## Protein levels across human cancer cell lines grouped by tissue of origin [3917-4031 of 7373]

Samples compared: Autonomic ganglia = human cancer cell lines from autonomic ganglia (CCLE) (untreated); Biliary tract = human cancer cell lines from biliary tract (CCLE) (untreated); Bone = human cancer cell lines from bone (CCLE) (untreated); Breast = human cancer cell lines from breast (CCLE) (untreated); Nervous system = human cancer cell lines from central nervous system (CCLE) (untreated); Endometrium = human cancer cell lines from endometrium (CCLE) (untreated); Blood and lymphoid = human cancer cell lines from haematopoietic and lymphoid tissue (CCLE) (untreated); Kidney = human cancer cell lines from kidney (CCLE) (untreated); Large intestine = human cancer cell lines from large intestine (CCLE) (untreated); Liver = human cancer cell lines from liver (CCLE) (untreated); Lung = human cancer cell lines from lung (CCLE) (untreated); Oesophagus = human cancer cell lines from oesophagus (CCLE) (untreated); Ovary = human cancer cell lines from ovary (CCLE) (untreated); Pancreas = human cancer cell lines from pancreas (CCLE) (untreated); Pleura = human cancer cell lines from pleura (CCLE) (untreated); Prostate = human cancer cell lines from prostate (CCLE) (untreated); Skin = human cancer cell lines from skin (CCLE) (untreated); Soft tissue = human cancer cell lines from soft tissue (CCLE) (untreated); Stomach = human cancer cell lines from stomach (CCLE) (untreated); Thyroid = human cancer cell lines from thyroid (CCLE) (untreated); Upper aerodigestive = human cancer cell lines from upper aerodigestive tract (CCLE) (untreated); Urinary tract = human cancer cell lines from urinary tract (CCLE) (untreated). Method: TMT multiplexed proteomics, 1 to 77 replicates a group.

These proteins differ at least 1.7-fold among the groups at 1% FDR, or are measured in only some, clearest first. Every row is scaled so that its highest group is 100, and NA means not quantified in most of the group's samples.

| Gene | Name | Autonomic ganglia | Biliary tract | Bone | Breast | Nervous system | Endometrium | Blood and lymphoid | Kidney | Large intestine | Liver | Lung | Oesophagus | Ovary | Pancreas | Pleura | Prostate | Skin | Soft tissue | Stomach | Thyroid | Upper aerodigestive | Urinary tract |
| --- | --- | --- | --- | --- | --- | --- | --- | --- | --- | --- | --- | --- | --- | --- | --- | --- | --- | --- | --- | --- | --- | --- | --- |
| PALM3 | Paralemmin-3 | NA | 25 | 38 | 36 | 20 | 100 | 16 | 15 | 22 | 22 | 22 | 26 | 31 | 22 | 19 | 23 | 19 | 70 | 25 | 9 | 16 | 28 |
| DDX17 | Probable ATP-dependent RNA helicase DDX17 | 71 | 55 | 98 | 65 | 52 | 89 | 100 | 56 | 68 | 75 | 65 | 75 | 74 | 66 | 47 | 73 | 59 | 58 | 62 | 47 | 64 | 72 |
| CTAGE1 | cTAGE family member 2 | 46 | 100 | 61 | 82 | 57 | 74 | 53 | 51 | 65 | 93 | 74 | 95 | 55 | 83 | 54 | 97 | 47 | 52 | 75 | 72 | 78 | 73 |
| BAZ1A | Bromodomain adjacent to zinc finger domain protein 1A | 66 | 78 | 81 | 56 | 47 | 61 | 56 | 42 | 49 | 59 | 64 | 73 | 58 | 55 | 52 | 56 | 48 | 52 | 48 | 60 | 100 | 64 |
| ETNK1 | Ethanolamine kinase 1 | 53 | 31 | 50 | 58 | 48 | 58 | 86 | 66 | 87 | 61 | 63 | 41 | 72 | 66 | 100 | 61 | 76 | 63 | 59 | 54 | 45 | 59 |
| PRAG1 | Inactive tyrosine-protein kinase PRAG1 | 22 | 29 | 18 | 56 | 40 | 36 | 54 | 56 | 92 | 37 | 54 | 57 | 40 | 73 | 30 | 36 | 43 | 32 | 100 | 26 | 58 | 55 |
| GLRX3 | Glutaredoxin-3 | 73 | 49 | 56 | 52 | 41 | 63 | 93 | 100 | 57 | 62 | 61 | 52 | 56 | 53 | 57 | 57 | 59 | 60 | 49 | 38 | 44 | 48 |
| MSH2 | DNA mismatch repair protein Msh2 | 43 | 87 | 61 | 65 | 59 | 41 | 79 | 59 | 58 | 68 | 69 | 63 | 70 | 57 | 100 | 35 | 55 | 82 | 59 | 61 | 50 | 64 |
| PPP2R5A | Serine/threonine-protein phosphatase 2A 56 kDa regulatory subunit alpha isoform | 36 | 79 | 31 | 85 | 58 | 65 | 71 | 94 | 100 | 66 | 55 | 67 | 59 | 68 | 78 | 55 | 71 | 55 | 71 | 83 | 70 | 52 |
| STXBP6 | Syntaxin-binding protein 6 | 9 | 40 | 16 | 12 | 20 | 13 | 13 | 20 | 38 | 24 | 15 | 15 | 15 | 16 | 100 | 12 | 29 | 13 | 27 | 42 | 12 | 13 |
| ANKS1A | Ankyrin repeat and SAM domain-containing protein 1A | 87 | 60 | 58 | 72 | 60 | 63 | 100 | 57 | 80 | 58 | 66 | 69 | 52 | 60 | 76 | 70 | 93 | 48 | 75 | 67 | 55 | 64 |
| XXYLT1 | Xyloside xylosyltransferase 1 | 54 | 91 | 53 | 54 | 59 | 78 | 30 | 41 | 44 | 54 | 51 | 57 | 61 | 40 | 43 | 43 | 50 | 100 | 51 | 43 | 42 | 45 |
| CA8 | Carbonic anhydrase-related protein | 24 | 21 | 21 | 39 | 31 | 32 | 40 | 20 | 24 | 21 | 27 | 19 | 22 | 18 | 15 | 23 | 100 | 23 | 28 | 21 | 21 | 23 |
| LIAS | Lipoyl synthase, mitochondrial | 49 | 62 | 48 | 42 | 35 | 43 | 100 | 56 | 48 | 50 | 50 | 78 | 44 | 59 | 42 | 62 | 47 | 39 | 31 | 32 | 57 | 45 |
| SERPINA3 | Alpha-1-antichymotrypsin | 29 | NA | 24 | 53 | NA | NA | NA | 22 | 21 | NA | 24 | 27 | 24 | NA | 33 | NA | 100 | 34 | NA | NA | 28 | 39 |
| RPS6KA3 | Ribosomal protein S6 kinase alpha-3 | 25 | 33 | 27 | 32 | 42 | 30 | 50 | 53 | 54 | 49 | 43 | 31 | 37 | 34 | 100 | 38 | 52 | 31 | 46 | 71 | 31 | 32 |
| ABCE1 | ATP-binding cassette sub-family E member 1 | 68 | 52 | 59 | 65 | 60 | 52 | 100 | 81 | 81 | 64 | 67 | 52 | 58 | 53 | 99 | 63 | 77 | 87 | 73 | 100 | 42 | 44 |
| PIK3R4 | Phosphoinositide 3-kinase regulatory subunit 4 | 33 | 77 | 52 | 69 | 93 | 55 | 79 | 82 | 69 | 68 | 71 | 66 | 74 | 71 | 93 | 71 | 91 | 66 | 75 | 100 | 62 | 62 |
| ANKRD50 | Ankyrin repeat domain-containing protein 50 | NA | 36 | 37 | 51 | 53 | 49 | 37 | 44 | 31 | 38 | 45 | 44 | 47 | 47 | 65 | 26 | 49 | 56 | 51 | 100 | 52 | 46 |
| YTHDF2 | YTH domain-containing family protein 2 | 93 | 47 | 100 | 76 | 70 | 73 | 100 | 62 | 77 | 68 | 69 | 72 | 67 | 60 | 67 | 77 | 86 | 88 | 71 | 48 | 59 | 65 |
| PRR3 | Proline-rich protein 3 | 86 | NA | 100 | 36 | 31 | 59 | 87 | 21 | 31 | 57 | 51 | 42 | 44 | 27 | 25 | 76 | 41 | 73 | 24 | 25 | NA | 38 |
| CLOCK | Circadian locomoter output cycles protein kaput | 62 | NA | 77 | 70 | 97 | 72 | 35 | NA | 69 | NA | 66 | 73 | 73 | 70 | 45 | 71 | 63 | 50 | 85 | 99 | 100 | 76 |
| MTHFD1L | Monofunctional C1-tetrahydrofolate synthase, mitochondrial | 39 | 77 | 75 | 48 | 53 | 100 | 52 | 62 | 66 | 65 | 66 | 75 | 64 | 56 | 51 | 37 | 55 | 84 | 56 | 80 | 71 | 72 |
| CAPS | Calcyphosin | 44 | 39 | 32 | 88 | 100 | 31 | 29 | 41 | 38 | 42 | 36 | 35 | 54 | 79 | 23 | 43 | 55 | 36 | 44 | 47 | 32 | 45 |
| ENOPH1 | Enolase-phosphatase E1 | 84 | 49 | 69 | 68 | 40 | 67 | 86 | 72 | 73 | 57 | 56 | 43 | 48 | 52 | 68 | 100 | 77 | 74 | 64 | 34 | 40 | 65 |
| PDCD6IP | Programmed cell death 6-interacting protein | 34 | 47 | 61 | 71 | 63 | 57 | 80 | 69 | 65 | 57 | 58 | 46 | 57 | 53 | 100 | 69 | 60 | 66 | 75 | 89 | 40 | 66 |
| HSPB1 | Heat shock protein beta-1 | 57 | 73 | 43 | 59 | 50 | 31 | 21 | 100 | 27 | 38 | 29 | 68 | 47 | 33 | 32 | 29 | 36 | 76 | 53 | 16 | 33 | 40 |
| WNK2 | Serine/threonine-protein kinase WNK2 | 26 | NA | 41 | 56 | 18 | 100 | 24 | 22 | 65 | 45 | 30 | 49 | 27 | 23 | 21 | 49 | 25 | 32 | 41 | 17 | 24 | 23 |
| CHMP3 | Charged multivesicular body protein 3 | 26 | 39 | 40 | 46 | 52 | 42 | 33 | 62 | 47 | 43 | 41 | 43 | 45 | 42 | 100 | 44 | 44 | 47 | 44 | 46 | 46 | 40 |
| EEA1 | Early endosome antigen 1 | 60 | 100 | 81 | 48 | 98 | 57 | 41 | 84 | 51 | 70 | 62 | 65 | 61 | 58 | 97 | 52 | 77 | 69 | 58 | 63 | 74 | 86 |
| PRDM10 | PR domain zinc finger protein 10 | 42 | 60 | 100 | 60 | 53 | 71 | 69 | 54 | 75 | 91 | 63 | 72 | 61 | 64 | 39 | 63 | 56 | 61 | 69 | 70 | 84 | 65 |
| UAP1 | UDP-N-acetylhexosamine pyrophosphorylase | 15 | 12 | 16 | 15 | 15 | 9 | 14 | 19 | 11 | 13 | 12 | 9 | 10 | 14 | 100 | 51 | 13 | 12 | 13 | 53 | 11 | 15 |
| IFI27L2 | Interferon alpha-inducible protein 27-like protein 2 | 81 | 16 | 60 | 30 | 100 | 34 | 33 | 42 | 42 | 45 | NA | 25 | 43 | 71 | 62 | 18 | 56 | 39 | NA | 66 | NA | 77 |
| FPGT | Fucose-1-phosphate guanylyltransferase | NA | NA | 12 | 19 | NA | 17 | 16 | 21 | 25 | 18 | 19 | 19 | 17 | 14 | 100 | NA | 20 | 11 | 20 | 16 | 13 | 13 |
| CHRNE | Acetylcholine receptor subunit epsilon | NA | NA | NA | 65 | NA | NA | NA | NA | 100 | NA | 51 | 34 | NA | NA | NA | 38 | 34 | 65 | 63 | 41 | 33 | NA |
| CCDC6 | Coiled-coil domain-containing protein 6 | 98 | 54 | 81 | 100 | 60 | 84 | 94 | 79 | 80 | 62 | 65 | 81 | 94 | 63 | 72 | 77 | 45 | 76 | 75 | 47 | 61 | 74 |
| CAPZA1 | F-actin-capping protein subunit alpha-1 | 62 | 69 | 69 | 70 | 64 | 62 | 100 | 70 | 57 | 54 | 61 | 63 | 70 | 61 | 54 | 62 | 61 | 58 | 65 | 65 | 64 | 64 |
| AFF4 | AF4/FMR2 family member 4 | 86 | 91 | 88 | 75 | 78 | 98 | 57 | 54 | 77 | 78 | 80 | 88 | 86 | 88 | 62 | 79 | 87 | 88 | 77 | 57 | 97 | 100 |
| MGA | MAX gene-associated protein | 100 | 27 | 92 | 61 | 62 | 87 | 66 | 46 | 59 | 74 | 69 | 82 | 70 | 77 | 49 | 76 | 56 | 60 | 56 | 38 | 97 | 72 |
| SLC25A5 | ADP/ATP translocase 2 | 46 | 100 | 41 | 57 | 59 | 43 | 36 | 33 | 52 | 47 | 53 | 46 | 63 | 50 | 51 | 56 | 58 | 40 | 53 | 65 | 76 | 54 |
| RTN4R | Reticulon-4 receptor | 18 | 78 | 100 | 29 | 19 | 50 | 13 | 24 | 22 | 25 | 24 | 41 | 28 | 22 | 22 | 25 | 20 | 19 | 40 | 16 | 36 | 35 |
| BICDL2 | BICD family-like cargo adapter 2 | NA | 21 | 44 | 60 | 28 | 22 | 26 | NA | 89 | NA | 26 | 60 | 26 | 93 | 18 | 59 | NA | NA | 100 | 22 | 80 | 41 |
| UIMC1 | BRCA1-A complex subunit RAP80 | 73 | 56 | 79 | 59 | 52 | 80 | 100 | 58 | 65 | 59 | 64 | 77 | 70 | 70 | 51 | 77 | 56 | 54 | 54 | 46 | 39 | 83 |
| ELF2 | ETS-related transcription factor Elf-2 | 74 | 34 | 100 | 53 | 35 | 64 | 62 | 41 | 54 | 54 | 49 | 73 | 63 | 61 | 33 | 73 | 45 | 50 | 59 | 31 | 47 | 55 |
| CYB5R4 | Cytochrome b5 reductase 4 | 45 | NA | 32 | 45 | 48 | 41 | 70 | 66 | 50 | 47 | 48 | 44 | 39 | 37 | 64 | 29 | 44 | 36 | 39 | 100 | 32 | 41 |
| GALNT7 | N-acetylgalactosaminyltransferase 7 | 52 | 91 | 55 | 75 | 78 | 45 | 32 | 89 | 70 | 45 | 59 | 61 | 57 | 82 | 63 | 46 | 42 | 54 | 94 | 69 | 100 | 43 |
| RRM2B | Ribonucleoside-diphosphate reductase subunit M2 B | 20 | 30 | 23 | 30 | 33 | 25 | 29 | 48 | 27 | 20 | 23 | 13 | 22 | 20 | 100 | 36 | 34 | 39 | 28 | 28 | 24 | 26 |
| NLN | Neurolysin, mitochondrial | 60 | 100 | 45 | 49 | 46 | 60 | 37 | 71 | 48 | 62 | 54 | 50 | 48 | 48 | 84 | 43 | 36 | 71 | 43 | 47 | 39 | 45 |
| MATR3 | Matrin-3 | 96 | 66 | 100 | 62 | 63 | 99 | 62 | 52 | 58 | 73 | 71 | 83 | 72 | 69 | 65 | 76 | 63 | 90 | 60 | 55 | 80 | 85 |
| PBK | Lymphokine-activated killer T-cell-originated protein kinase | 100 | 24 | 58 | 45 | 49 | 76 | 93 | 38 | 44 | 31 | 53 | 45 | 34 | 36 | 46 | 94 | 89 | 75 | 38 | 27 | 31 | 58 |
| SIK3 | Serine/threonine-protein kinase SIK3 | 37 | NA | 60 | 71 | 49 | 58 | 100 | 58 | 61 | 59 | 57 | 66 | 69 | 51 | 79 | 34 | 54 | 76 | 81 | 62 | 45 | 67 |
| RABEP1 | Rab GTPase-binding effector protein 1 | 48 | 73 | 67 | 80 | 67 | 69 | 100 | 66 | 47 | 56 | 59 | 51 | 48 | 41 | 83 | 56 | 73 | 62 | 58 | 52 | 48 | 51 |
| ADPRH | ADP-ribosylhydrolase ARH1 | NA | NA | 17 | 17 | 20 | 16 | 30 | 12 | 24 | 19 | 16 | 20 | 22 | 18 | 100 | NA | 34 | 10 | 17 | NA | NA | 14 |
| ZWINT | Outer kinetochore KNL1 complex subunit ZWINT | 71 | 29 | 100 | 85 | 57 | 91 | 99 | 46 | 65 | 59 | 71 | 99 | 70 | 54 | 34 | 61 | 68 | 57 | 50 | 34 | 62 | 81 |
| CEP128 | Centrosomal protein of 128 kDa | 58 | 41 | 100 | 64 | 59 | 69 | 92 | 40 | 51 | 59 | 65 | 75 | 64 | 60 | 52 | 50 | 54 | 74 | 73 | 68 | 71 | 72 |
| ELMOD2 | ELMO domain-containing protein 2 | 65 | 77 | 67 | 56 | 57 | 58 | 33 | 49 | 51 | 63 | 55 | 39 | 52 | 49 | 30 | 78 | 49 | 72 | 54 | 100 | 48 | 48 |
| KCTD3 | BTB/POZ domain-containing protein KCTD3 | 91 | 62 | 43 | 62 | 51 | 46 | 33 | 63 | 43 | 49 | 45 | 61 | 46 | 51 | 40 | 46 | 46 | 47 | 41 | 100 | 50 | 46 |
| EIF4E | Eukaryotic translation initiation factor 4E | 84 | 61 | 90 | 79 | 62 | 71 | 100 | 74 | 81 | 63 | 72 | 64 | 66 | 70 | 79 | 71 | 70 | 82 | 79 | 65 | 47 | 65 |
| TRIM44 | Tripartite motif-containing protein 44 | 25 | NA | 53 | NA | 40 | 47 | 21 | 35 | 29 | 41 | 40 | 34 | 30 | 34 | 85 | 22 | 30 | 49 | 21 | 72 | 37 | 100 |
| TAF10 | Transcription initiation factor TFIID subunit 10 | 86 | 47 | 80 | 66 | 57 | 81 | 99 | 52 | 71 | 72 | 73 | 81 | 71 | 80 | 39 | 100 | 64 | 66 | 66 | 41 | 67 | 80 |
| MRPL37 | Large ribosomal subunit protein mL37 | 100 | 85 | 85 | 67 | 67 | 81 | 49 | 70 | 74 | 78 | 77 | 77 | 78 | 77 | 85 | 65 | 69 | 80 | 67 | 76 | 80 | 73 |
| SIPA1L2 | Signal-induced proliferation-associated 1-like protein 2 | 70 | 39 | 29 | 32 | 100 | 38 | 22 | 33 | 24 | 36 | 30 | 34 | 34 | 25 | 13 | NA | 42 | 17 | 44 | NA | 27 | 26 |
| RPS6KA4 | Ribosomal protein S6 kinase alpha-4 | 33 | 56 | 35 | 46 | 47 | 27 | 42 | 47 | 46 | 42 | 37 | 52 | 35 | 61 | 86 | 47 | 33 | 43 | 59 | 100 | 61 | 46 |
| SLC15A4 | Solute carrier family 15 member 4 | 66 | 98 | 51 | 54 | 86 | 48 | 40 | 100 | 44 | 52 | 55 | 42 | 51 | 71 | 73 | 38 | 64 | 56 | 45 | 46 | 74 | 59 |
| TLE3 | Transducin-like enhancer protein 3 | 27 | 14 | 55 | 39 | 25 | 29 | 51 | 30 | 38 | 29 | 32 | 44 | 30 | 37 | 12 | 100 | 30 | 34 | 32 | 16 | 26 | 29 |
| MACC1 | Metastasis-associated in colon cancer protein 1 | NA | NA | NA | 54 | NA | NA | NA | 48 | 82 | 43 | 39 | 67 | 34 | 100 | 18 | NA | 28 | NA | 77 | NA | 96 | 47 |
| RBM6 | RNA-binding protein 6 | 79 | 45 | 99 | 62 | 66 | 94 | 100 | 46 | 66 | 78 | 75 | 94 | 74 | 68 | 56 | 76 | 72 | 71 | 70 | 44 | 75 | 80 |
| ARL3 | ADP-ribosylation factor-like protein 3 | 94 | 25 | 48 | 56 | 66 | 48 | 100 | 79 | 49 | 46 | 56 | 34 | 46 | 45 | 46 | 50 | 52 | 84 | 53 | 33 | 28 | 48 |
| CSTF2T | Cleavage stimulation factor subunit 2 tau variant | 60 | 61 | 98 | 63 | 49 | 74 | 100 | 51 | 66 | 68 | 66 | 83 | 66 | 73 | 41 | 67 | 55 | 76 | 58 | 47 | 77 | 69 |
| SOX5 | Transcription factor SOX-5 | 83 | NA | 39 | 26 | 100 | 31 | 41 | 24 | 23 | 42 | 23 | 27 | NA | NA | NA | NA | 94 | 24 | 23 | NA | NA | 24 |
| ABITRAM | Protein Abitram | 64 | 52 | 46 | 61 | 50 | 51 | 100 | 42 | 57 | 69 | 64 | 51 | 64 | 55 | 78 | 63 | 50 | 64 | 45 | 48 | 46 | 50 |
| PPP5C | Serine/threonine-protein phosphatase 5 | 81 | 67 | 65 | 68 | 48 | 55 | 100 | 74 | 62 | 65 | 64 | 54 | 64 | 51 | 60 | 44 | 73 | 73 | 71 | 80 | 44 | 48 |
| OTUD3 | OTU domain-containing protein 3 | 52 | NA | 96 | 50 | 31 | 59 | 70 | 40 | 63 | 55 | 49 | 45 | 44 | 37 | 45 | 68 | 44 | 100 | 49 | 30 | 40 | 48 |
| AHCYL1 | S-adenosylhomocysteine hydrolase-like protein 1 | 35 | 100 | 43 | 62 | 79 | 65 | 50 | 86 | 42 | 47 | 50 | 50 | 53 | 45 | 51 | 61 | 65 | 64 | 48 | 73 | 50 | 42 |
| ALG9 | Alpha-1,2-mannosyltransferase ALG9 | 34 | 93 | 80 | 63 | 88 | 59 | 34 | 57 | 65 | 69 | 62 | 50 | 66 | 67 | 61 | 45 | 60 | 62 | 76 | 100 | 76 | 68 |
| SNX2 | Sorting nexin-2 | 46 | 53 | 52 | 67 | 67 | 58 | 89 | 76 | 62 | 61 | 61 | 48 | 74 | 53 | 99 | 56 | 79 | 52 | 69 | 100 | 40 | 67 |
| MOB2 | MOB kinase activator 2 | 72 | NA | 44 | 63 | 47 | 54 | 100 | 95 | 78 | 65 | 52 | 56 | 51 | 60 | 78 | 46 | 69 | 47 | 63 | 69 | 46 | 52 |
| ATPAF2 | ATP synthase mitochondrial F1 complex assembly factor 2 | 40 | 100 | 69 | 71 | 86 | 80 | 43 | 56 | 77 | 83 | 66 | 81 | 71 | 66 | 60 | 64 | 73 | 73 | 58 | 88 | 58 | 54 |
| POLR3GL | DNA-directed RNA polymerase III subunit RPC7-like | 100 | 42 | 96 | 56 | 55 | 51 | 58 | 54 | 56 | 62 | 53 | 53 | 53 | 48 | 15 | 80 | 41 | 60 | 56 | 30 | 46 | 61 |
| RTN2 | Reticulon-2 | NA | NA | 30 | 84 | 23 | 44 | 33 | 30 | 23 | 73 | 57 | 20 | 74 | 41 | 22 | 49 | 72 | 100 | NA | 57 | 17 | NA |
| C1orf174 | UPF0688 protein C1orf174 | 61 | 22 | 85 | 51 | 44 | 72 | 100 | 46 | 62 | 62 | 54 | 77 | 74 | 57 | 53 | 79 | 52 | 66 | 59 | 22 | 79 | 69 |
| DIS3L2 | DIS3-like exonuclease 2 | 67 | 51 | 48 | 65 | 67 | 52 | 97 | 88 | 83 | 62 | 71 | 60 | 62 | 67 | 100 | 50 | 91 | 80 | 74 | 70 | 45 | 57 |
| DNMT1 | DNA (cytosine-5)-methyltransferase 1 | 47 | 70 | 68 | 61 | 58 | 61 | 100 | 43 | 59 | 58 | 59 | 64 | 57 | 55 | 58 | 64 | 64 | 62 | 60 | 54 | 59 | 64 |
| HNRNPAB | Heterogeneous nuclear ribonucleoprotein A/B | 68 | 45 | 73 | 63 | 36 | 76 | 100 | 46 | 61 | 51 | 62 | 70 | 64 | 61 | 45 | 57 | 56 | 43 | 54 | 32 | 57 | 77 |
| ST3GAL5 | Lactosylceramide alpha-2,3-sialyltransferase | 49 | NA | 84 | NA | NA | NA | NA | NA | NA | NA | NA | 32 | NA | NA | NA | 36 | NA | 100 | NA | NA | NA | NA |
| RTL8C | Retrotransposon Gag-like protein 8C | NA | NA | NA | 42 | 100 | NA | 28 | 47 | NA | 40 | 48 | NA | 55 | 48 | NA | 37 | 50 | 64 | 30 | 93 | 33 | NA |
| SRR | Serine racemase | 22 | 31 | 75 | 37 | 69 | 45 | 63 | 48 | 45 | 32 | 39 | 28 | 30 | 24 | 44 | 40 | 43 | 87 | 39 | 100 | 29 | 37 |
| HPS3 | BLOC-2 complex member HPS3 | 48 | 65 | 31 | 58 | 65 | 56 | 57 | 100 | 59 | 60 | 57 | 58 | 59 | 58 | 91 | 55 | 75 | 55 | 53 | 68 | 59 | 53 |
| CARS1 | Cysteine--tRNA ligase, cytoplasmic | 36 | 33 | 34 | 40 | 47 | 34 | 64 | 61 | 46 | 39 | 41 | 32 | 31 | 40 | 66 | 30 | 46 | 32 | 58 | 100 | 27 | 45 |
| TMX4 | Thioredoxin-related transmembrane protein 4 | 36 | 89 | 55 | 46 | 92 | 45 | 41 | 44 | 45 | 52 | 48 | 40 | 37 | 53 | 62 | 54 | 86 | 66 | 59 | 100 | 51 | 53 |
| AP1G1 | AP-1 complex subunit gamma-1 | 36 | 94 | 39 | 74 | 79 | 58 | 52 | 86 | 70 | 72 | 67 | 65 | 66 | 75 | 100 | 55 | 63 | 63 | 74 | 87 | 70 | 64 |
| CAT | Catalase | 59 | 40 | 37 | 74 | 41 | 59 | 100 | 60 | 78 | 70 | 45 | 55 | 38 | 50 | 33 | 65 | 56 | 44 | 54 | 32 | 54 | 55 |
| GGH | Gamma-glutamyl hydrolase | 36 | 64 | 67 | 50 | 100 | 87 | 53 | 38 | 88 | 56 | 55 | 45 | 50 | 40 | 64 | 56 | 85 | 46 | 34 | 84 | 43 | 52 |
| SLCO3A1 | Solute carrier organic anion transporter family member 3A1 | NA | NA | NA | 33 | NA | NA | NA | NA | 8 | NA | 19 | 64 | 44 | 51 | 55 | NA | NA | NA | 14 | NA | 100 | NA |
| CSRP3 | Cysteine and glycine-rich protein 3 | 22 | 14 | 48 | 42 | 69 | 18 | 41 | 42 | 22 | 23 | 34 | 20 | 35 | 22 | 100 | 25 | 63 | 57 | 53 | NA | 10 | 30 |
| ABR | Active breakpoint cluster region-related protein | 27 | NA | 29 | 46 | 65 | 41 | 47 | 100 | 73 | 36 | 48 | 34 | 40 | 57 | 54 | 36 | 64 | 60 | 58 | 91 | 43 | 46 |
| SERPING1 | Plasma protease C1 inhibitor | NA | 38 | 26 | NA | NA | 18 | NA | 17 | NA | NA | NA | NA | 43 | NA | 100 | NA | NA | NA | NA | NA | NA | NA |
| FRRS1 | Ferric-chelate reductase 1 | 59 | 76 | 51 | 50 | 41 | 39 | 31 | 39 | 36 | 81 | 39 | 63 | 36 | 50 | 26 | 58 | 33 | 35 | 32 | 14 | 100 | 37 |
| DNAJC10 | DnaJ homolog subfamily C member 10 | 56 | 100 | 57 | 51 | 69 | 77 | 31 | 63 | 45 | 67 | 58 | 49 | 63 | 66 | 88 | 51 | 62 | 62 | 52 | 99 | 56 | 51 |
| GPT2 | Alanine aminotransferase 2 | 60 | 48 | 38 | 35 | 31 | 100 | 39 | 34 | 36 | 46 | 44 | 45 | 62 | 56 | 40 | 36 | 22 | 31 | 58 | 37 | 53 | 44 |
| RHOQ | Rho-related GTP-binding protein RhoQ | 51 | NA | 53 | 42 | 85 | NA | 47 | 52 | NA | 43 | NA | NA | 48 | NA | 95 | NA | 100 | NA | NA | 24 | NA | NA |
| CNST | Consortin | 89 | 82 | 78 | 74 | 61 | 60 | 81 | 51 | 61 | 85 | 80 | 84 | 72 | 74 | 62 | 100 | 99 | 64 | 52 | 39 | 65 | 68 |
| C6orf47 | Uncharacterized protein C6orf47 | 86 | NA | 82 | 90 | 92 | 55 | 37 | 61 | 57 | 53 | 66 | 67 | 68 | 88 | 38 | 57 | 62 | 49 | 89 | 63 | 100 | 98 |
| MUL1 | Mitochondrial ubiquitin ligase activator of NFKB 1 | 47 | 96 | 58 | 67 | 100 | 51 | 42 | 64 | 56 | 67 | 72 | 66 | 76 | 65 | 72 | 56 | 74 | 67 | 68 | 83 | 74 | 69 |
| RAB5A | Ras-related protein Rab-5A | 38 | 100 | 51 | 73 | 83 | 65 | 47 | 60 | 65 | 63 | 65 | 76 | 68 | 73 | 67 | 66 | 75 | 72 | 89 | 96 | 62 | 67 |
| ZHX1 | Zinc fingers and homeoboxes protein 1 | 100 | 59 | 84 | 63 | 46 | 50 | 56 | 34 | 41 | 47 | 49 | 63 | 52 | 44 | 47 | 87 | 41 | 42 | 58 | 42 | 53 | 46 |
| SDHAF3 | Succinate dehydrogenase assembly factor 3, mitochondrial | 100 | NA | 83 | 41 | 46 | 70 | 63 | 32 | 58 | 43 | 70 | 84 | 47 | 61 | 25 | 68 | 81 | 47 | 48 | 38 | 57 | 36 |
| ELL2 | RNA polymerase II elongation factor ELL2 | NA | 53 | 14 | 47 | 53 | 26 | 24 | 31 | 27 | 68 | 60 | 75 | 41 | 50 | 100 | 76 | 27 | 56 | 33 | 75 | 73 | 79 |
| HK3 | Hexokinase-3 | 46 | 40 | 40 | 47 | 65 | 29 | 35 | 51 | 35 | 34 | 37 | 34 | 43 | 37 | 100 | 40 | 53 | 31 | 42 | 57 | 54 | 42 |
| PRKRIP1 | PRKR-interacting protein 1 | 84 | 53 | 71 | 75 | 55 | 66 | 100 | 67 | 76 | 63 | 70 | 74 | 58 | 66 | 38 | 72 | 66 | 53 | 65 | 48 | 63 | 70 |
| GATD1 | Glutamine amidotransferase-like class 1 domain-containing protein 1 | 40 | 43 | 51 | 59 | 56 | 57 | 100 | 72 | 72 | 52 | 57 | 50 | 50 | 59 | 77 | 61 | 65 | 59 | 61 | 74 | 39 | 72 |
| ZNF496 | Zinc finger protein 496 | 100 | 30 | 67 | NA | 30 | 57 | 35 | 32 | NA | 31 | 36 | 39 | 45 | 26 | 23 | 32 | 24 | 43 | NA | 26 | 29 | 34 |
| DEGS1 | Sphingolipid delta(4)-desaturase DES1 | NA | NA | 40 | 71 | 100 | 47 | 38 | 88 | 31 | 56 | 52 | 43 | 69 | 58 | 90 | 83 | 55 | 84 | 43 | 83 | 61 | 62 |
| FLOT1 | Flotillin-1 | 37 | 71 | 49 | 63 | 100 | 58 | 41 | 86 | 54 | 67 | 57 | 60 | 53 | 72 | 63 | 51 | 49 | 69 | 50 | 69 | 59 | 72 |
| GK | Glycerol kinase | 46 | 48 | 51 | 44 | 81 | 50 | 83 | 40 | 63 | 100 | 57 | 45 | 45 | 46 | 69 | 55 | 97 | 45 | 65 | 96 | 41 | 56 |